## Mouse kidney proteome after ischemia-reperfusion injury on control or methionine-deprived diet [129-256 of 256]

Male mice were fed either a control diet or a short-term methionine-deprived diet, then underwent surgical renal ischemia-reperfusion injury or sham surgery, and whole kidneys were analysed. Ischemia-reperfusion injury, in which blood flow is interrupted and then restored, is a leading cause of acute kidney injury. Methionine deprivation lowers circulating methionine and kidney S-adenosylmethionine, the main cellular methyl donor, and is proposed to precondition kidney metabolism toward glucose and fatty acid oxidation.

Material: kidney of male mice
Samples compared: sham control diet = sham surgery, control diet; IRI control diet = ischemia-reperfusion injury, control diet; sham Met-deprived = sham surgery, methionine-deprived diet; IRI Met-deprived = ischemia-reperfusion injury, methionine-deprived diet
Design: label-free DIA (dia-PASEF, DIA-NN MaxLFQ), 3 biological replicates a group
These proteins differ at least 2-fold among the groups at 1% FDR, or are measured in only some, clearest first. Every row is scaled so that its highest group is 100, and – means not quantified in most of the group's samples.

Cytochrome P450 4A10 (Cyp4a10): sham control diet = 50, IRI control diet = 65, sham Met-deprived = 82, IRI Met-deprived = 100; Asparagine synthetase [glutamine-hydrolyzing] (Asns): sham control diet = 44, IRI control diet = 100, sham Met-deprived = 40, IRI Met-deprived = 86; Procathepsin L (Ctsl): sham control diet = 49, IRI control diet = 100, sham Met-deprived = 42, IRI Met-deprived = 62; Procollagen C-endopeptidase enhancer 1 (Pcolce): sham control diet = 53, IRI control diet = 96, sham Met-deprived = 38, IRI Met-deprived = 100; LYR motif-containing protein 4 (Lyrm4): sham control diet = 91, IRI control diet = 100, sham Met-deprived = 49, IRI Met-deprived = 88; H-2 class II histocompatibility antigen gamma chain (Cd74): sham control diet = 100, IRI control diet = 38, sham Met-deprived = 75, IRI Met-deprived = 49; H-2 class II histocompatibility antigen, A beta chain (H2-Ab1): sham control diet = 100, IRI control diet = 43, sham Met-deprived = 81, IRI Met-deprived = 57; Complement component C8 alpha chain (C8a): sham control diet = 70, IRI control diet = 100, sham Met-deprived = 39, IRI Met-deprived = 63; Sodium-coupled monocarboxylate transporter 1 (Slc5a8): sham control diet = 100, IRI control diet = 56, sham Met-deprived = 97, IRI Met-deprived = 47; ABC-type oligopeptide transporter ABCB9 (Abcb9): sham control diet = 40, IRI control diet = 100, sham Met-deprived = 26, IRI Met-deprived = 93; CD44 antigen (Cd44): sham control diet = –, IRI control diet = 100, sham Met-deprived = 32, IRI Met-deprived = 75; Fatty acyl-CoA reductase 1 (Far1): sham control diet = 70, IRI control diet = 100, sham Met-deprived = 47, IRI Met-deprived = 74; Progranulin (Grn): sham control diet = 34, IRI control diet = 100, sham Met-deprived = 45, IRI Met-deprived = 60; Mitochondrial adenyl nucleotide antiporter SLC25A24 (Slc25a24): sham control diet = 48, IRI control diet = 100, sham Met-deprived = 45, IRI Met-deprived = 71; Alpha-2-antiplasmin (Serpinf2): sham control diet = 53, IRI control diet = 100, sham Met-deprived = 46, IRI Met-deprived = 68; Thrombomodulin (Thbd): sham control diet = 48, IRI control diet = 100, sham Met-deprived = 51, IRI Met-deprived = 72; Brain acid soluble protein 1 (Basp1): sham control diet = 25, IRI control diet = 36, sham Met-deprived = 100, IRI Met-deprived = 35; Protein Z-dependent protease inhibitor (Serpina10): sham control diet = 43, IRI control diet = 100, sham Met-deprived = 41, IRI Met-deprived = 78; Glypican-4 (Gpc4): sham control diet = 100, IRI control diet = 40, sham Met-deprived = 86, IRI Met-deprived = 46.
Pescadillo homolog (Pes1): sham control diet = 51, IRI control diet = 100, sham Met-deprived = 42, IRI Met-deprived = 79; TSC22 domain family protein 1 (Tsc22d1): sham control diet = 32, IRI control diet = 100, sham Met-deprived = 45, IRI Met-deprived = 45; TGF-beta receptor type-1 (Tgfbr1): sham control diet = 55, IRI control diet = 100, sham Met-deprived = 41, IRI Met-deprived = 88; 3-hydroxy-3-methylglutaryl-coenzyme A reductase (Hmgcr): sham control diet = 71, IRI control diet = 100, sham Met-deprived = 37, IRI Met-deprived = 85; Pulmonary surfactant-associated protein B (Sftpb): sham control diet = –, IRI control diet = 100, sham Met-deprived = –, IRI Met-deprived = 35; Integrin alpha-5 (Itga5): sham control diet = 49, IRI control diet = 100, sham Met-deprived = 47, IRI Met-deprived = 72; Mitochondrial import inner membrane translocase subunit Tim13 (Timm13): sham control diet = 57, IRI control diet = 64, sham Met-deprived = 100, IRI Met-deprived = 46; Importin-7 (Ipo7): sham control diet = 55, IRI control diet = 100, sham Met-deprived = 50, IRI Met-deprived = 80; Choline kinase alpha (Chka): sham control diet = 40, IRI control diet = 100, sham Met-deprived = 43, IRI Met-deprived = 60; Solute carrier family 12 member 4 (Slc12a4): sham control diet = 45, IRI control diet = 100, sham Met-deprived = 36, IRI Met-deprived = 59; BAG family molecular chaperone regulator 2 (Bag2): sham control diet = 46, IRI control diet = 100, sham Met-deprived = 47, IRI Met-deprived = 71; Serpin H1 (Serpinh1): sham control diet = 87, IRI control diet = 100, sham Met-deprived = 49, IRI Met-deprived = 93; CCN family member 2 (Ccn2): sham control diet = 37, IRI control diet = 100, sham Met-deprived = 44, IRI Met-deprived = 52; Ethanolamine-phosphate phospho-lyase (Etnppl): sham control diet = 80, IRI control diet = 47, sham Met-deprived = 100, IRI Met-deprived = 63; Lysyl oxidase homolog 2 (Loxl2): sham control diet = 43, IRI control diet = 100, sham Met-deprived = 30, IRI Met-deprived = 79; Tissue-type plasminogen activator (Plat): sham control diet = 29, IRI control diet = 100, sham Met-deprived = 49, IRI Met-deprived = 66; H-2 class II histocompatibility antigen, A-B alpha chain (H2-Aa): sham control diet = 100, IRI control diet = 39, sham Met-deprived = 70, IRI Met-deprived = 58; Glutathione S-transferase Mu 7 (Gstm7): sham control diet = 64, IRI control diet = 37, sham Met-deprived = 100, IRI Met-deprived = 76; Cytochrome c oxidase assembly factor 5 (Coa5): sham control diet = 47, IRI control diet = 57, sham Met-deprived = 100, IRI Met-deprived = 31.
Anaphase-promoting complex subunit CDC26 (Cdc26): sham control diet = 41, IRI control diet = 60, sham Met-deprived = 100, IRI Met-deprived = 49; ATP synthase F(1) complex subunit epsilon, mitochondrial (Atp5f1e): sham control diet = 100, IRI control diet = 62, sham Met-deprived = 99, IRI Met-deprived = 48; Succinate dehydrogenase assembly factor 4, mitochondrial (Sdhaf4): sham control diet = 67, IRI control diet = 43, sham Met-deprived = 100, IRI Met-deprived = 47; Liver carboxylesterase 1 (Ces1): sham control diet = 46, IRI control diet = 45, sham Met-deprived = 100, IRI Met-deprived = 73; Squalene synthase (Fdft1): sham control diet = 46, IRI control diet = 78, sham Met-deprived = 31, IRI Met-deprived = 100; Lactosylceramide 4-alpha-galactosyltransferase (A4galt): sham control diet = –, IRI control diet = 76, sham Met-deprived = 36, IRI Met-deprived = 100; WD repeat-containing protein 43 (Wdr43): sham control diet = 58, IRI control diet = 100, sham Met-deprived = 48, IRI Met-deprived = 86; Receptor-type tyrosine-protein phosphatase delta (Ptprd): sham control diet = 100, IRI control diet = 40, sham Met-deprived = 100, IRI Met-deprived = 59; Putative monooxygenase p33MONOX (P33monox): sham control diet = 100, IRI control diet = 49, sham Met-deprived = 88, IRI Met-deprived = 59; Secreted frizzled-related protein 3 (Frzb): sham control diet = 39, IRI control diet = 100, sham Met-deprived = –, IRI Met-deprived = 72; Very long chain fatty acid elongase 7 (Elovl7): sham control diet = 49, IRI control diet = 100, sham Met-deprived = 53, IRI Met-deprived = 83; Programmed cell death protein 4 (Pdcd4): sham control diet = 87, IRI control diet = 41, sham Met-deprived = 100, IRI Met-deprived = 55; Solute carrier family 2, facilitated glucose transporter member 2 (Slc2a2): sham control diet = 100, IRI control diet = 46, sham Met-deprived = 95, IRI Met-deprived = 87; Mitochondrial import inner membrane translocase subunit Tim8 A (Timm8a1): sham control diet = 69, IRI control diet = 60, sham Met-deprived = 100, IRI Met-deprived = 48; Leucine-rich repeat-containing protein 41 (Lrrc41): sham control diet = 42, IRI control diet = 100, sham Met-deprived = 58, IRI Met-deprived = 78; (Lyso)-N-acylphosphatidylethanolamine lipase (Abhd4): sham control diet = 48, IRI control diet = 100, sham Met-deprived = 64, IRI Met-deprived = 81; Protein eva-1 homolog A (Eva1a): sham control diet = 76, IRI control diet = 36, sham Met-deprived = 100, IRI Met-deprived = 58; Complement component C9 (C9): sham control diet = 66, IRI control diet = 100, sham Met-deprived = 48, IRI Met-deprived = 67; CD177 antigen (Cd177): sham control diet = –, IRI control diet = 100, sham Met-deprived = –, IRI Met-deprived = 37.
Solute carrier organic anion transporter family member 3A1 (Slco3a1): sham control diet = 100, IRI control diet = 49, sham Met-deprived = 68, IRI Met-deprived = 62; IgE-binding protein (Iap): sham control diet = 52, IRI control diet = 100, sham Met-deprived = 45, IRI Met-deprived = 85; Corticosteroid-binding globulin (Serpina6): sham control diet = 48, IRI control diet = 67, sham Met-deprived = 100, IRI Met-deprived = 61; PEST proteolytic signal-containing nuclear protein (Pcnp): sham control diet = 45, IRI control diet = 69, sham Met-deprived = 100, IRI Met-deprived = 44; Hexokinase-2 (Hk2): sham control diet = –, IRI control diet = 100, sham Met-deprived = –, IRI Met-deprived = 46; Napsin-A (Napsa): sham control diet = 65, IRI control diet = 77, sham Met-deprived = 100, IRI Met-deprived = 46; Factor VII-activating protease (Habp2): sham control diet = 54, IRI control diet = 100, sham Met-deprived = 47, IRI Met-deprived = 89; Centrin-3 (Cetn3): sham control diet = 51, IRI control diet = 77, sham Met-deprived = 41, IRI Met-deprived = 100; Glycerol-3-phosphate acyltransferase 3 (Gpat3): sham control diet = 44, IRI control diet = 100, sham Met-deprived = 62, IRI Met-deprived = 93; 60 kDa lysophospholipase (Aspg): sham control diet = 85, IRI control diet = 49, sham Met-deprived = 100, IRI Met-deprived = 53; Small integral membrane protein 24 (Smim24): sham control diet = 100, IRI control diet = 37, sham Met-deprived = 72, IRI Met-deprived = 36; Translationally-controlled tumor protein (Tpt1): sham control diet = 61, IRI control diet = 100, sham Met-deprived = 43, IRI Met-deprived = 79; Cx9C motif-containing protein 4 (Cmc4): sham control diet = 41, IRI control diet = 53, sham Met-deprived = 100, IRI Met-deprived = 52; Tubulin beta-6 chain (Tubb6): sham control diet = 57, IRI control diet = 100, sham Met-deprived = 47, IRI Met-deprived = 85; DNA (cytosine-5)-methyltransferase 1 (Dnmt1): sham control diet = 48, IRI control diet = 100, sham Met-deprived = 50, IRI Met-deprived = 83; Cytochrome P450 2C44 (Cyp2c23): sham control diet = 40, IRI control diet = –, sham Met-deprived = 100, IRI Met-deprived = 58; Oncostatin-M-specific receptor subunit beta (Osmr): sham control diet = 36, IRI control diet = 100, sham Met-deprived = –, IRI Met-deprived = 75; Ribosome biogenesis protein NSA2 homolog (Nsa2): sham control diet = 56, IRI control diet = 100, sham Met-deprived = 30, IRI Met-deprived = 71; Rhophilin-2 (Rhpn2): sham control diet = 47, IRI control diet = 86, sham Met-deprived = 80, IRI Met-deprived = 100.
Sodium-coupled neutral amino acid transporter 3 (Slc38a3): sham control diet = 45, IRI control diet = 75, sham Met-deprived = 50, IRI Met-deprived = 100; Probable RNA/DNA demethylase ALKBH6 (Alkbh6): sham control diet = 44, IRI control diet = 68, sham Met-deprived = 46, IRI Met-deprived = 100; Plasminogen activator inhibitor 1 (Serpine1): sham control diet = –, IRI control diet = 100, sham Met-deprived = –, IRI Met-deprived = 46; Growth hormone-regulated TBC protein 1 (Grtp1): sham control diet = 100, IRI control diet = 46, sham Met-deprived = 78, IRI Met-deprived = 56; Small ribosomal subunit protein eS7 (Rps7): sham control diet = 90, IRI control diet = 93, sham Met-deprived = 100, IRI Met-deprived = 50; Epiplakin (Eppk1): sham control diet = 48, IRI control diet = 100, sham Met-deprived = 51, IRI Met-deprived = 81; Reticulon-4 (Rtn4): sham control diet = 49, IRI control diet = 100, sham Met-deprived = 56, IRI Met-deprived = 73; Rhotekin (Rtkn): sham control diet = 47, IRI control diet = 100, sham Met-deprived = 47, IRI Met-deprived = 78; RNA-binding protein 45 (Rbm45): sham control diet = 50, IRI control diet = 100, sham Met-deprived = 50, IRI Met-deprived = 78; Semaphorin-7A (Sema7a): sham control diet = 47, IRI control diet = 100, sham Met-deprived = 49, IRI Met-deprived = 98; Pre-rRNA-processing protein TSR1 homolog (Tsr1): sham control diet = 53, IRI control diet = 100, sham Met-deprived = 49, IRI Met-deprived = 88; Selenide, water dikinase 2 (Sephs2): sham control diet = 76, IRI control diet = 46, sham Met-deprived = 100, IRI Met-deprived = 65; Wings apart-like protein homolog (Wapl): sham control diet = 42, IRI control diet = 100, sham Met-deprived = 73, IRI Met-deprived = 83; N-acetyltransferase family 8 member 2 (Nat8f2): sham control diet = 42, IRI control diet = 56, sham Met-deprived = 57, IRI Met-deprived = 100; DNA repair protein SWI5 homolog (Swi5): sham control diet = 47, IRI control diet = 93, sham Met-deprived = 55, IRI Met-deprived = 100; Protein disulfide isomerase Creld2 (Creld2): sham control diet = 48, IRI control diet = 58, sham Met-deprived = 100, IRI Met-deprived = 42; Claudin-10 (Cldn10): sham control diet = 100, IRI control diet = 49, sham Met-deprived = 89, IRI Met-deprived = 67; U3 small nucleolar RNA-associated protein 18 homolog (Utp18): sham control diet = 43, IRI control diet = 100, sham Met-deprived = 59, IRI Met-deprived = 96; Protein SDA1 homolog (Sdad1): sham control diet = 46, IRI control diet = 88, sham Met-deprived = 64, IRI Met-deprived = 100.
Induced myeloid leukemia cell differentiation protein Mcl-1 homolog (Mcl1): sham control diet = 43, IRI control diet = 100, sham Met-deprived = 46, IRI Met-deprived = 80; Thiamine pyrophosphokinase 1 (Tpk1): sham control diet = 100, IRI control diet = 65, sham Met-deprived = 69, IRI Met-deprived = 46; Carbonic anhydrase 5A, mitochondrial (Ca5a): sham control diet = 92, IRI control diet = 44, sham Met-deprived = 100, IRI Met-deprived = 76; Protein FAM177A1 (Fam177a1): sham control diet = 56, IRI control diet = 100, sham Met-deprived = 48, IRI Met-deprived = 78; WD repeat-containing protein 46 (Wdr46): sham control diet = 49, IRI control diet = 99, sham Met-deprived = 63, IRI Met-deprived = 100; Acylphosphatase-2 (Acyp2): sham control diet = 100, IRI control diet = 50, sham Met-deprived = 81, IRI Met-deprived = 65; Protein phosphatase inhibitor 2 (Ppp1r2): sham control diet = 56, IRI control diet = 64, sham Met-deprived = 100, IRI Met-deprived = 49; Transcription factor E2F4 (E2f4): sham control diet = 41, IRI control diet = 100, sham Met-deprived = 74, IRI Met-deprived = 63; cGMP-dependent 3',5'-cyclic phosphodiesterase (Pde2a): sham control diet = 47, IRI control diet = 100, sham Met-deprived = 88, IRI Met-deprived = 85; Nucleosome assembly protein 1-like 1 (Nap1l1): sham control diet = 57, IRI control diet = 100, sham Met-deprived = 48, IRI Met-deprived = 69; DNA-directed RNA polymerases I and III subunit RPAC1 (Polr1c): sham control diet = 49, IRI control diet = 100, sham Met-deprived = 56, IRI Met-deprived = 85; Solute carrier family 2, facilitated glucose transporter member 4 (Slc2a4): sham control diet = 83, IRI control diet = 50, sham Met-deprived = 100, IRI Met-deprived = 75; Reduced folate transporter (Slc19a1): sham control diet = 87, IRI control diet = 48, sham Met-deprived = 100, IRI Met-deprived = 76; Transmembrane emp24 domain-containing protein 3 (Tmed3): sham control diet = 56, IRI control diet = 82, sham Met-deprived = 48, IRI Met-deprived = 100; Interferon-induced transmembrane protein 3 (Ifitm3): sham control diet = 68, IRI control diet = 100, sham Met-deprived = 49, IRI Met-deprived = 100; Neurogenic locus notch homolog protein 1 (Notch1): sham control diet = 46, IRI control diet = 100, sham Met-deprived = 50, IRI Met-deprived = 84; Protein FAM107B (Fam107b): sham control diet = 47, IRI control diet = 63, sham Met-deprived = 100, IRI Met-deprived = 43; Protein LYRIC (Mtdh): sham control diet = 90, IRI control diet = 64, sham Met-deprived = 100, IRI Met-deprived = 49; Sialate O-acetylesterase (Siae): sham control diet = 70, IRI control diet = 48, sham Met-deprived = 100, IRI Met-deprived = 47.
Protein LTV1 homolog (Ltv1): sham control diet = 51, IRI control diet = 100, sham Met-deprived = 47, IRI Met-deprived = 76; Eukaryotic translation initiation factor 2 subunit 3, Y-linked (Eif2s3y): sham control diet = 48, IRI control diet = 100, sham Met-deprived = 80, IRI Met-deprived = 76; Transmembrane and coiled-coil domain protein 3 (Tmcc3): sham control diet = 59, IRI control diet = 100, sham Met-deprived = 48, IRI Met-deprived = 76; Low-density lipoprotein receptor (Ldlr): sham control diet = 46, IRI control diet = 73, sham Met-deprived = 49, IRI Met-deprived = 100; Gamma-aminobutyric acid receptor-associated protein (Gabarap): sham control diet = 64, IRI control diet = 100, sham Met-deprived = 47, IRI Met-deprived = 68; Sulfotransferase 1A1 (Sult1a1): sham control diet = 48, IRI control diet = 67, sham Met-deprived = 100, IRI Met-deprived = 75; Complement C1q tumor necrosis factor-related protein 3 (C1qtnf3): sham control diet = 100, IRI control diet = 50, sham Met-deprived = 57, IRI Met-deprived = 45; Tyrosine-protein kinase receptor UFO (Axl): sham control diet = 47, IRI control diet = 100, sham Met-deprived = 54, IRI Met-deprived = 94; Large ribosomal subunit protein eL29 (Rpl29): sham control diet = 47, IRI control diet = 100, sham Met-deprived = 75, IRI Met-deprived = 46; TAF5-like RNA polymerase II p300/CBP-associated factor-associated factor 65 kDa subunit 5L (Taf5l): sham control diet = 46, IRI control diet = 64, sham Met-deprived = 49, IRI Met-deprived = 100; Protein-L-isoaspartate O-methyltransferase domain-containing protein 2 (Pcmtd2): sham control diet = 95, IRI control diet = 48, sham Met-deprived = 100, IRI Met-deprived = 96; Probable imidazolonepropionase (Amdhd1): sham control diet = 83, IRI control diet = 49, sham Met-deprived = 100, IRI Met-deprived = 80; DNA replication licensing factor MCM4 (Mcm4): sham control diet = 78, IRI control diet = 100, sham Met-deprived = 48, IRI Met-deprived = 77; Selenium-binding protein 2 (Selenbp2): sham control diet = 100, IRI control diet = 63, sham Met-deprived = 61, IRI Met-deprived = 50.